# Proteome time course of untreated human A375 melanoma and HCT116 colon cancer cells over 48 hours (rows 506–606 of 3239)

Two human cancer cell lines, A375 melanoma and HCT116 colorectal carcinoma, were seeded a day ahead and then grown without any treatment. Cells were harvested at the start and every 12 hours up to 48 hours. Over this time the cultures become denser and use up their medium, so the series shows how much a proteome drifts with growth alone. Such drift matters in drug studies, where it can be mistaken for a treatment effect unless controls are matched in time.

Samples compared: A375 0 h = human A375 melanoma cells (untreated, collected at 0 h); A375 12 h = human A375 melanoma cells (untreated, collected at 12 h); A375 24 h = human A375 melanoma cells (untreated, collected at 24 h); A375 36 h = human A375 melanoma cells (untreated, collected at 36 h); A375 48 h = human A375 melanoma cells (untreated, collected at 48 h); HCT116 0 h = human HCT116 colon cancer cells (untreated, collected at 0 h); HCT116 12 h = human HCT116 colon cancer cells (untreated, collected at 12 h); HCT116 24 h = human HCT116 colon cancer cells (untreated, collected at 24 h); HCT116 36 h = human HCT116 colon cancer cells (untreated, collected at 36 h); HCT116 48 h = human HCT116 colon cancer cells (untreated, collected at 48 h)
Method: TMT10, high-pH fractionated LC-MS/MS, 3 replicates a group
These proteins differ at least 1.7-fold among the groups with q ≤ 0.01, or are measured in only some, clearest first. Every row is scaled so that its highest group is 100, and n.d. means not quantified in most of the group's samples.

gene,accession,A375 0 h,A375 12 h,A375 24 h,A375 36 h,A375 48 h,HCT116 0 h,HCT116 12 h,HCT116 24 h,HCT116 36 h,HCT116 48 h
ELF3,P78545,23,26,19,22,18,46,70,85,100,87
LAMC2,Q13753,25,26,29,27,26,100,98,93,80,74
SYT1,P21579,24,21,19,21,24,76,67,80,82,100
AGPAT5,Q9NUQ2,39,40,42,41,46,85,97,100,99,95
METTL15,A6NJ78,38,38,39,40,41,78,83,91,93,100
IGFBP3,P17936,100,64,48,40,33,74,59,35,29,26
MYH10,P35580,77,77,82,100,94,42,42,41,43,47
PARP10,Q53GL7,74,84,93,93,100,35,32,31,26,31
HID1,Q8IV36,17,13,14,13,15,58,53,63,82,100
COA5,Q86WW8,36,68,100,94,87,20,30,35,40,49
DDHD1,Q8NEL9,40,39,39,37,41,86,91,100,97,99
TLE4,Q04727,86,90,96,94,100,31,28,29,28,26
CEP164,Q9UPV0,97,100,86,84,85,32,29,28,27,30
SLC1A4,P43007,99,100,100,86,79,25,30,32,31,26
MOCOS,Q96EN8,57,58,62,78,100,38,26,26,25,25
AK3,Q9UIJ7,32,32,37,40,52,66,71,83,88,100
FABP6,P51161,51,53,66,74,100,32,39,32,35,41
BCL2L1,Q07817,41,41,38,35,36,88,100,89,81,75
TMEM109,Q9BVC6,72,100,28,91,19,19,22,21,21,21
PIGA,P37287,99,99,100,98,97,39,40,41,42,38
CEMIP,Q8WUJ3,44,44,69,79,100,24,27,23,26,29
PMS2,P54278,100,96,92,88,88,51,45,29,29,28
HLA-DPB1,P04440,48,69,100,98,98,19,19,20,20,23
BOD1L1,Q8NFC6,89,92,99,97,100,41,43,45,46,47
M1AP,Q8TC57,23,26,17,24,21,77,85,100,85,74
SIGIRR,Q6IA17,15,17,16,14,17,61,63,72,77,100
FAM107B,Q9H098,46,39,33,38,48,98,100,96,87,77
UAP1,Q16222,100,100,94,83,72,36,36,38,36,35
GORASP2,Q9H8Y8,37,37,38,39,43,84,95,95,94,100
NLN,Q9BYT8,43,45,45,45,48,88,94,100,100,97
PTRHD1,Q6GMV3,84,100,97,91,89,37,41,47,48,43
SH2B3,Q9UQQ2,68,60,70,82,100,46,35,28,26,25
SIAE,Q9HAT2,38,36,38,43,52,64,69,76,82,100
EYA4,O95677,57,69,86,97,100,24,26,31,28,30
CDH19,Q9H159,97,100,87,78,96,33,26,19,21,23
MYO1D,O94832,46,43,41,43,52,80,77,77,83,100
HMGCS1,Q01581,64,57,55,46,35,79,79,96,100,89
RGS3,P49796,28,31,30,37,39,83,94,100,96,87
DENND4A,Q7Z401,81,77,82,87,100,49,44,35,35,36
LMNA,P02545,81,100,79,98,70,37,39,38,37,36
CHDH,Q8NE62,28,26,23,24,24,90,84,82,88,100
ANO1,Q5XXA6,55,48,44,40,36,93,98,100,95,81
ABCC2,Q92887,48,41,36,35,34,80,70,64,74,100
ITPR2,Q14571,69,63,67,79,100,44,36,33,36,39
ALDOC,P09972,52,54,71,85,100,37,35,35,40,57
MRE11,P49959,84,86,92,88,100,41,38,39,39,40
GSR,P00390,30,31,32,31,35,80,80,100,83,94
HP1BP3,Q5SSJ5,36,36,44,51,70,74,76,95,83,100
DTX3L,Q8TDB6,68,70,78,82,100,38,37,37,40,46
RASSF8,Q8NHQ8,92,94,100,99,97,36,32,25,27,28
IRS2,Q9Y4H2,86,81,85,93,100,39,38,34,34,33
GPATCH11,Q8N954,100,96,84,79,68,43,39,35,36,33
RPS6KA3,P51812,83,87,90,100,94,44,41,42,44,45
EHF,Q9NZC4,9,8,8,11,11,39,31,70,85,100
CLU,P10909,23,26,24,26,23,86,100,95,92,90
TNS2,Q63HR2,63,79,99,100,97,39,39,36,38,40
PALM,O75781,27,27,28,39,67,59,57,56,66,100
CPA4,Q9UI42,100,82,57,38,23,87,94,62,39,30
ANKMY2,Q8IV38,34,36,38,38,40,66,72,79,90,100
KIF18A,Q8NI77,57,51,44,39,36,100,98,96,94,88
AKR1A1,P14550,37,39,45,48,60,71,77,83,72,100
GPC1,P35052,45,44,38,38,37,97,100,96,91,84
AIP,O00170,76,80,89,96,100,44,43,41,44,49
PRKCSH,P14314,81,100,55,93,61,33,36,34,33,38
ANKEF1,Q9NU02,37,38,31,25,30,99,98,100,94,87
PBK,Q96KB5,58,55,49,42,38,87,93,100,89,78
NAP1L1,P55209,69,100,20,71,17,44,27,42,26,33
PREX1,Q8TCU6,87,78,85,88,100,42,40,26,28,29
TBC1D13,Q9NVG8,90,96,100,98,100,34,30,29,31,29
ACOT11,Q8WXI4,27,25,23,25,28,66,65,75,85,100
PCYT2,Q99447,34,39,44,49,51,72,72,90,93,100
MPDU1,O75352,100,96,86,87,91,48,45,33,35,32
BUB1,O43683,57,49,42,37,36,100,92,98,86,71
FLRT3,Q9NZU0,88,85,100,94,88,32,34,21,22,23
STAT6,P42226,70,71,84,91,100,49,45,42,46,49
CYBA,P13498,32,35,45,47,42,67,68,82,94,100
GNB4,Q9HAV0,100,83,63,61,62,36,28,11,15,13
ALX1,Q15699,67,67,79,78,100,27,25,28,26,27
C1QTNF3,Q9BXJ4,86,53,38,34,33,100,68,49,40,33
LIMD2,Q9BT23,61,77,100,81,87,19,21,28,36,43
SCRN1,Q12765,80,82,83,91,100,42,40,38,40,41
FLT1,P17948,100,94,87,78,75,48,40,27,29,26
PSMB9,P28065,77,78,73,83,100,44,30,24,29,36
PIP4K2A,P48426,39,40,46,45,53,86,96,100,94,88
SERPINB8,P50452,100,96,92,90,94,57,52,49,46,39
NEBL,O76041,20,21,28,24,29,47,61,66,75,100
ART3,Q13508,26,30,40,55,100,24,24,23,19,20
CNDP2,Q96KP4,41,44,49,48,52,79,89,98,100,100
SQOR,Q9Y6N5,31,32,34,32,36,62,61,74,82,100
PSMB8,P28062,69,76,95,95,100,30,32,29,29,26
WDHD1,O75717,52,51,45,42,42,91,99,100,100,97
NRP2,O60462,75,78,85,100,95,45,39,28,26,26
CCDC88A,Q3V6T2,70,74,82,85,100,32,30,30,34,35
ACY1,Q03154,58,58,68,94,100,31,29,27,29,31
MAGEA12,P43365,63,78,100,87,79,17,16,18,17,17
BTD,P43251,80,83,100,90,92,21,18,18,21,22
ALDH1A3,P47895,77,82,67,100,70,35,39,36,36,35
MTARC2,Q969Z3,37,28,28,27,29,82,76,83,90,100
RAB24,Q969Q5,71,85,95,94,100,31,34,31,33,36
MX2,P20592,100,91,81,76,69,42,33,22,22,22
FARP1,Q9Y4F1,58,54,62,74,100,46,40,35,39,41